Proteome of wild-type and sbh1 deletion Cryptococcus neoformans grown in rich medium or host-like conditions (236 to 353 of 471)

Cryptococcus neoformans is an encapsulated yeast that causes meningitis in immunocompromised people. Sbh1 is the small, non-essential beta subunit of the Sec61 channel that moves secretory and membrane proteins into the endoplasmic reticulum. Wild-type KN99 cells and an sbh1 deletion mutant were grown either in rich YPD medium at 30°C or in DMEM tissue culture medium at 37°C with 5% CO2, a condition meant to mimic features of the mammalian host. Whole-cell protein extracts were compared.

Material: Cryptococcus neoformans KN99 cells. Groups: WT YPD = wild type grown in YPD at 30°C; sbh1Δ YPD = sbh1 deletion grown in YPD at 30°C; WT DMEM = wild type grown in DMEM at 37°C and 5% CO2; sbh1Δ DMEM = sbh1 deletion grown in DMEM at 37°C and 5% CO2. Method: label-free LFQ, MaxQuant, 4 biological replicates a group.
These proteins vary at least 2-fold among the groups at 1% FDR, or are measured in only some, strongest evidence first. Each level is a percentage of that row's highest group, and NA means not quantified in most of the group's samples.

- Uncharacterized protein (CNAG_00858)	WT YPD = 29, sbh1Δ YPD = 38, WT DMEM = 90, sbh1Δ DMEM = 100
- Phosphopantothenate-cysteine ligase (CNAG_02222)	WT YPD = 33, sbh1Δ YPD = 28, WT DMEM = 100, sbh1Δ DMEM = 89
- 40S ribosomal protein S4 (CNAG_00640)	WT YPD = 99, sbh1Δ YPD = 100, WT DMEM = 41, sbh1Δ DMEM = 39
- RNA helicase (CNAG_00809)	WT YPD = 100, sbh1Δ YPD = 86, WT DMEM = 40, sbh1Δ DMEM = 38
- F-type H-transporting ATPase subunit J (CNAG_02961)	WT YPD = 19, sbh1Δ YPD = 19, WT DMEM = NA, sbh1Δ DMEM = 100
- Small subunit ribosomal protein S8 (CNAG_05507)	WT YPD = 83, sbh1Δ YPD = 100, WT DMEM = 57, sbh1Δ DMEM = 22
- GST N-terminal domain-containing protein (CNAG_02263)	WT YPD = 39, sbh1Δ YPD = 31, WT DMEM = 100, sbh1Δ DMEM = 80
- ADF-H domain-containing protein (CNAG_06710)	WT YPD = 39, sbh1Δ YPD = 27, WT DMEM = 53, sbh1Δ DMEM = 100
- tRNA (guanine(26)-N(2))-dimethyltransferase (CNAG_00086)	WT YPD = 82, sbh1Δ YPD = 100, WT DMEM = 27, sbh1Δ DMEM = 31
- DNA-directed RNA polymerase subunit (CNAG_01189)	WT YPD = 100, sbh1Δ YPD = 52, WT DMEM = 48, sbh1Δ DMEM = 27
- NADH dehydrogenase (Ubiquinone) Fe-S protein 3 (CNAG_07177)	WT YPD = 75, sbh1Δ YPD = 100, WT DMEM = 43, sbh1Δ DMEM = 31
- RNA helicase (CNAG_06626)	WT YPD = 100, sbh1Δ YPD = 100, WT DMEM = 36, sbh1Δ DMEM = 47
- Large subunit ribosomal protein L12 (CNAG_01480)	WT YPD = 93, sbh1Δ YPD = 100, WT DMEM = 51, sbh1Δ DMEM = 32
- Pumilio-family RNA binding protein, variant (CNAG_02810)	WT YPD = 100, sbh1Δ YPD = 81, WT DMEM = 35, sbh1Δ DMEM = 42
- Mitochondrial carrier (CNAG_02917)	WT YPD = 100, sbh1Δ YPD = 89, WT DMEM = 45, sbh1Δ DMEM = 28
- Nucleolar protein 4 (CNAG_06472)	WT YPD = 91, sbh1Δ YPD = 100, WT DMEM = 34, sbh1Δ DMEM = 26
- Delta-aminolevulinic acid dehydratase (CNAG_00345)	WT YPD = 63, sbh1Δ YPD = 100, WT DMEM = 24, sbh1Δ DMEM = 28
- Ceramide very long chain fatty acid hydroxylase (CNAG_02577)	WT YPD = 34, sbh1Δ YPD = 30, WT DMEM = 81, sbh1Δ DMEM = 100
- Uncharacterized protein (CNAG_01880)	WT YPD = 100, sbh1Δ YPD = 42, WT DMEM = 31, sbh1Δ DMEM = 29
- ABC transporter (CNAG_07799)	WT YPD = NA, sbh1Δ YPD = 15, WT DMEM = 100, sbh1Δ DMEM = 82
- Large ribosomal subunit protein mL44 (CNAG_02890)	WT YPD = 89, sbh1Δ YPD = 100, WT DMEM = 33, sbh1Δ DMEM = 31
- Plasma membrane ATPase (CNAG_06400)	WT YPD = 100, sbh1Δ YPD = 81, WT DMEM = 50, sbh1Δ DMEM = 41
- Splicing factor YJU2 (CNAG_02985)	WT YPD = 44, sbh1Δ YPD = 30, WT DMEM = 100, sbh1Δ DMEM = NA
- Proteasome subunit beta (CNAG_02886)	WT YPD = 59, sbh1Δ YPD = 100, WT DMEM = 40, sbh1Δ DMEM = 23
- Glutamate decarboxylase (CNAG_05260)	WT YPD = 47, sbh1Δ YPD = 41, WT DMEM = 100, sbh1Δ DMEM = 93
- Cytochrome b5 (CNAG_05554)	WT YPD = 31, sbh1Δ YPD = 30, WT DMEM = 62, sbh1Δ DMEM = 100
- Vacuolar protein, variant (CNAG_01314)	WT YPD = 53, sbh1Δ YPD = 25, WT DMEM = 100, sbh1Δ DMEM = 40
- Chaperone regulator (CNAG_03944)	WT YPD = 90, sbh1Δ YPD = 100, WT DMEM = 41, sbh1Δ DMEM = 48
- Cytoplasmic protein (CNAG_02079)	WT YPD = 36, sbh1Δ YPD = 36, WT DMEM = 96, sbh1Δ DMEM = 100
- Cytochrome b5 heme-binding domain-containing protein (CNAG_08016)	WT YPD = 30, sbh1Δ YPD = 30, WT DMEM = 80, sbh1Δ DMEM = 100
- Glutamine-dependent NAD(+) synthetase (CNAG_01912)	WT YPD = 45, sbh1Δ YPD = 40, WT DMEM = 78, sbh1Δ DMEM = 100
- Small subunit ribosomal protein S16 (CNAG_07535)	WT YPD = 75, sbh1Δ YPD = 100, WT DMEM = 34, sbh1Δ DMEM = 33
- cyclin-dependent kinase (CNAG_08022)	WT YPD = 42, sbh1Δ YPD = 40, WT DMEM = 81, sbh1Δ DMEM = 100
- Elongation factor 3 (TEF3)	WT YPD = 100, sbh1Δ YPD = 97, WT DMEM = 51, sbh1Δ DMEM = 40
- Ribonucleoside-diphosphate reductase (CNAG_02208)	WT YPD = 100, sbh1Δ YPD = 89, WT DMEM = 33, sbh1Δ DMEM = 32
- chitinase (CNAG_03412)	WT YPD = 37, sbh1Δ YPD = 28, WT DMEM = 91, sbh1Δ DMEM = 100
- Aldehyde dehydrogenase (NAD ) (CNAG_05113)	WT YPD = 38, sbh1Δ YPD = 35, WT DMEM = 78, sbh1Δ DMEM = 100
- Myosin I binding protein (CNAG_01261)	WT YPD = 34, sbh1Δ YPD = 32, WT DMEM = 68, sbh1Δ DMEM = 100
- ATP-dependent RNA helicase (CNAG_04580)	WT YPD = 86, sbh1Δ YPD = 100, WT DMEM = 39, sbh1Δ DMEM = 41
- V-type proton ATPase subunit C (CNAG_07590)	WT YPD = 36, sbh1Δ YPD = 46, WT DMEM = 75, sbh1Δ DMEM = 100
- Small subunit ribosomal protein S13e (CNAG_01153)	WT YPD = 100, sbh1Δ YPD = 84, WT DMEM = 33, sbh1Δ DMEM = 29
- Large subunit ribosomal protein L9e (CNAG_00034)	WT YPD = 100, sbh1Δ YPD = 90, WT DMEM = 51, sbh1Δ DMEM = 36
- Cytoplasmic protein (CNAG_06076)	WT YPD = 72, sbh1Δ YPD = 100, WT DMEM = 29, sbh1Δ DMEM = 41
- ATP-dependent RNA helicase DOB1 (CNAG_01398)	WT YPD = 68, sbh1Δ YPD = 100, WT DMEM = 42, sbh1Δ DMEM = 31
- Thioredoxin (CNAG_01355)	WT YPD = 30, sbh1Δ YPD = 40, WT DMEM = 74, sbh1Δ DMEM = 100
- Translation machinery-associated protein 20 (CNAG_02656)	WT YPD = 62, sbh1Δ YPD = 100, WT DMEM = 26, sbh1Δ DMEM = NA
- Uncharacterized protein (CNAG_05219)	WT YPD = 100, sbh1Δ YPD = 89, WT DMEM = NA, sbh1Δ DMEM = 31
- Multifunctional beta-oxidation protein (CNAG_05721)	WT YPD = 54, sbh1Δ YPD = 34, WT DMEM = 91, sbh1Δ DMEM = 100
- Nucleosome assembly protein 1-like 1 (CNAG_02091)	WT YPD = 40, sbh1Δ YPD = 39, WT DMEM = 77, sbh1Δ DMEM = 100
- MARVEL domain-containing protein (CNAG_01761)	WT YPD = 100, sbh1Δ YPD = 63, WT DMEM = 52, sbh1Δ DMEM = 38
- Uncharacterized protein (CNAG_00497)	WT YPD = 65, sbh1Δ YPD = 37, WT DMEM = 82, sbh1Δ DMEM = 100
- Calnexin (CNE1)	WT YPD = 38, sbh1Δ YPD = 66, WT DMEM = 62, sbh1Δ DMEM = 100
- Large subunit ribosomal protein L18-A (CNAG_01224)	WT YPD = 100, sbh1Δ YPD = 100, WT DMEM = 38, sbh1Δ DMEM = 25
- Methylenetetrahydrofolate dehydrogenase (NAD ) (CNAG_06645)	WT YPD = 100, sbh1Δ YPD = 96, WT DMEM = 41, sbh1Δ DMEM = 33
- Ran-binding protein 1 (CNAG_00065)	WT YPD = 33, sbh1Δ YPD = 32, WT DMEM = 83, sbh1Δ DMEM = 100
- Isocitrate dehydrogenase [NADP] (CNAG_03920)	WT YPD = 100, sbh1Δ YPD = 84, WT DMEM = 44, sbh1Δ DMEM = 33
- Uncharacterized protein (CNAG_00786)	WT YPD = 100, sbh1Δ YPD = 36, WT DMEM = NA, sbh1Δ DMEM = NA
- Elongation factor 2 (CNAG_06840)	WT YPD = 100, sbh1Δ YPD = 87, WT DMEM = 50, sbh1Δ DMEM = 38
- Survival factor 1 (CNAG_00356)	WT YPD = 40, sbh1Δ YPD = 40, WT DMEM = 81, sbh1Δ DMEM = 100
- Glycerol-3-phosphate dehydrogenase (CNAG_02814)	WT YPD = 100, sbh1Δ YPD = 81, WT DMEM = 39, sbh1Δ DMEM = 47
- Acidic laccase (CNAG_06241)	WT YPD = NA, sbh1Δ YPD = NA, WT DMEM = 100, sbh1Δ DMEM = 26
- Uncharacterized protein (CNAG_02002)	WT YPD = 100, sbh1Δ YPD = 67, WT DMEM = 37, sbh1Δ DMEM = 35
- Hypoxia up-regulated 1 (CNAG_03899)	WT YPD = 39, sbh1Δ YPD = 59, WT DMEM = 73, sbh1Δ DMEM = 100
- non-chaperonin molecular chaperone ATPase (CNAG_00334)	WT YPD = 100, sbh1Δ YPD = 90, WT DMEM = 52, sbh1Δ DMEM = 39
- RNA helicase (CNAG_02502)	WT YPD = 100, sbh1Δ YPD = 92, WT DMEM = 49, sbh1Δ DMEM = 26
- Capsular associated protein (CNAG_00600)	WT YPD = 100, sbh1Δ YPD = 59, WT DMEM = 71, sbh1Δ DMEM = 35
- Short/branched chain specific acyl-CoA dehydrogenase, mitochondrial (CNAG_06431)	WT YPD = 31, sbh1Δ YPD = 41, WT DMEM = 79, sbh1Δ DMEM = 100
- D-lactate dehydratase (CNAG_01686)	WT YPD = 45, sbh1Δ YPD = 33, WT DMEM = 100, sbh1Δ DMEM = 97
- 2-deoxy-D-gluconate 3-dehydrogenase (CNAG_00126)	WT YPD = 39, sbh1Δ YPD = 40, WT DMEM = 100, sbh1Δ DMEM = 100
- Heparinase II/III family protein (CNAG_01854)	WT YPD = 100, sbh1Δ YPD = 58, WT DMEM = 72, sbh1Δ DMEM = 29
- DNA replication licensing factor MCM7 (MCM7)	WT YPD = 83, sbh1Δ YPD = 100, WT DMEM = 54, sbh1Δ DMEM = 36
- Histone acetyltransferase type B subunit 2 (CNAG_03297)	WT YPD = 37, sbh1Δ YPD = 34, WT DMEM = 71, sbh1Δ DMEM = 100
- PUB domain-containing protein (CNAG_04565)	WT YPD = NA, sbh1Δ YPD = 27, WT DMEM = 100, sbh1Δ DMEM = NA
- Large ribosomal subunit protein uL2m (CNAG_02354)	WT YPD = 100, sbh1Δ YPD = 76, WT DMEM = 35, sbh1Δ DMEM = 26
- DNA-directed RNA polymerases I and III subunit RPAC1 (CNAG_01179)	WT YPD = 100, sbh1Δ YPD = 95, WT DMEM = 43, sbh1Δ DMEM = 29
- Thiol methyltransferase 1 (CNAG_00543)	WT YPD = 32, sbh1Δ YPD = 73, WT DMEM = 39, sbh1Δ DMEM = 100
- Polyadenylate-binding protein (CNAG_04441)	WT YPD = 100, sbh1Δ YPD = 79, WT DMEM = 51, sbh1Δ DMEM = 39
- Polyubiquitin (CNAG_00370)	WT YPD = 33, sbh1Δ YPD = 38, WT DMEM = 88, sbh1Δ DMEM = 100
- Rho family protein (CNAG_06606)	WT YPD = 27, sbh1Δ YPD = 34, WT DMEM = 100, sbh1Δ DMEM = 90
- Acyl-protein thioesterase 1 (CNAG_05730)	WT YPD = 75, sbh1Δ YPD = 100, WT DMEM = 45, sbh1Δ DMEM = 31
- U3 small nucleolar ribonucleoprotein protein MPP10 (CNAG_07494)	WT YPD = 100, sbh1Δ YPD = 79, WT DMEM = NA, sbh1Δ DMEM = 34
- Dolichyl-diphosphooligosaccharide--protein glycosyltransferase subunit WBP1 (CNAG_04743)	WT YPD = 44, sbh1Δ YPD = 53, WT DMEM = 100, sbh1Δ DMEM = 86
- Dolichyl-phosphate-mannose--protein mannosyltransferase (CNAG_00996)	WT YPD = 43, sbh1Δ YPD = 35, WT DMEM = 100, sbh1Δ DMEM = 77
- Uncharacterized protein (CNAG_01562)	WT YPD = 43, sbh1Δ YPD = 100, WT DMEM = 44, sbh1Δ DMEM = 33
- Calmodulin-like protein 1 (CML1)	WT YPD = 68, sbh1Δ YPD = 100, WT DMEM = 30, sbh1Δ DMEM = 33
- Heterokaryon incompatibility protein HET-C (CNAG_03638)	WT YPD = 29, sbh1Δ YPD = 35, WT DMEM = 78, sbh1Δ DMEM = 100
- Transaldolase (CNAG_01984)	WT YPD = 45, sbh1Δ YPD = 47, WT DMEM = 83, sbh1Δ DMEM = 100
- Uncharacterized protein (CNAG_01313)	WT YPD = 35, sbh1Δ YPD = 43, WT DMEM = 72, sbh1Δ DMEM = 100
- Large subunit ribosomal protein L24 (CNAG_04021)	WT YPD = 100, sbh1Δ YPD = 81, WT DMEM = 79, sbh1Δ DMEM = 38
- Rab family protein (CNAG_06114)	WT YPD = 38, sbh1Δ YPD = 55, WT DMEM = 61, sbh1Δ DMEM = 100
- Malate synthase (CNAG_05653)	WT YPD = 38, sbh1Δ YPD = 33, WT DMEM = 75, sbh1Δ DMEM = 100
- Uncharacterized protein (CNAG_03937)	WT YPD = 44, sbh1Δ YPD = 30, WT DMEM = 87, sbh1Δ DMEM = 100
- Importin beta-4 subunit (CNAG_05884)	WT YPD = 88, sbh1Δ YPD = 100, WT DMEM = 58, sbh1Δ DMEM = 39
- Aspartate-tRNA ligase (CNAG_01894)	WT YPD = 96, sbh1Δ YPD = 100, WT DMEM = 33, sbh1Δ DMEM = 47
- Bifunctional purine biosynthetic protein ADE5,7 (ADE57)	WT YPD = 100, sbh1Δ YPD = 81, WT DMEM = 48, sbh1Δ DMEM = 46
- Protein phosphatase inhibitor 2 (CNAG_02501)	WT YPD = 30, sbh1Δ YPD = 37, WT DMEM = 62, sbh1Δ DMEM = 100
- Sugar transporter (CNAG_06963)	WT YPD = 31, sbh1Δ YPD = 100, WT DMEM = NA, sbh1Δ DMEM = NA
- Mitogen-activated protein kinase (CNAG_04514)	WT YPD = 42, sbh1Δ YPD = 53, WT DMEM = 95, sbh1Δ DMEM = 100
- Prohibitin (CNAG_00088)	WT YPD = 45, sbh1Δ YPD = 51, WT DMEM = 81, sbh1Δ DMEM = 100
- Methylenetetrahydrofolate reductase (CNAG_05140)	WT YPD = 100, sbh1Δ YPD = 79, WT DMEM = 41, sbh1Δ DMEM = 34
- Pyridoxal phosphate homeostasis protein (CNAG_04399)	WT YPD = 47, sbh1Δ YPD = 37, WT DMEM = 56, sbh1Δ DMEM = 100
- DNA sliding clamp PCNA (CNAG_06079)	WT YPD = 39, sbh1Δ YPD = 42, WT DMEM = 74, sbh1Δ DMEM = 100
- RuvB-like helicase (CNAG_00108)	WT YPD = 85, sbh1Δ YPD = 100, WT DMEM = 36, sbh1Δ DMEM = 34
- Stress response protein NST1 (CNAG_01376)	WT YPD = 100, sbh1Δ YPD = 96, WT DMEM = 43, sbh1Δ DMEM = 38
- Iron-sulfur cluster assembly protein (CNAG_04039)	WT YPD = 41, sbh1Δ YPD = 38, WT DMEM = 91, sbh1Δ DMEM = 100
- Phosphoglycerate mutase (CNAG_04475)	WT YPD = 34, sbh1Δ YPD = 38, WT DMEM = 100, sbh1Δ DMEM = 98
- Small subunit ribosomal protein S5 (CNAG_05764)	WT YPD = 100, sbh1Δ YPD = 86, WT DMEM = 47, sbh1Δ DMEM = 34
- ATP synthase subunit delta, mitochondrial (CNAG_06767)	WT YPD = 36, sbh1Δ YPD = 90, WT DMEM = 88, sbh1Δ DMEM = 100
- Glutathione reductase (CNAG_02399)	WT YPD = 42, sbh1Δ YPD = 49, WT DMEM = 92, sbh1Δ DMEM = 100
- Ribosomal RNA-processing protein 12 (CNAG_06277)	WT YPD = 100, sbh1Δ YPD = 88, WT DMEM = 36, sbh1Δ DMEM = 39
- Cytoplasmic protein (CNAG_04698)	WT YPD = 88, sbh1Δ YPD = 100, WT DMEM = 38, sbh1Δ DMEM = 36
- NAD binding dehydrogenase (CNAG_07965)	WT YPD = 50, sbh1Δ YPD = 49, WT DMEM = 100, sbh1Δ DMEM = 100
- Aspartate aminotransferase (CNAG_06026)	WT YPD = 45, sbh1Δ YPD = 44, WT DMEM = 100, sbh1Δ DMEM = 65
- Synaptobrevin homolog YKT6 (CNAG_07570)	WT YPD = 41, sbh1Δ YPD = 44, WT DMEM = 93, sbh1Δ DMEM = 100
- Actin-related protein 2/3 complex subunit 5 (CNAG_00318)	WT YPD = 34, sbh1Δ YPD = 60, WT DMEM = 100, sbh1Δ DMEM = 98
- NADH dehydrogenase [ubiquinone] flavoprotein 1, mitochondrial (CNAG_01287)	WT YPD = 82, sbh1Δ YPD = 100, WT DMEM = 57, sbh1Δ DMEM = 45
- Glucosidase II subunit alpha (CNAG_04033)	WT YPD = 63, sbh1Δ YPD = 38, WT DMEM = 100, sbh1Δ DMEM = 63
- Capsular associated protein (CNAG_00746)	WT YPD = 100, sbh1Δ YPD = 43, WT DMEM = 70, sbh1Δ DMEM = 36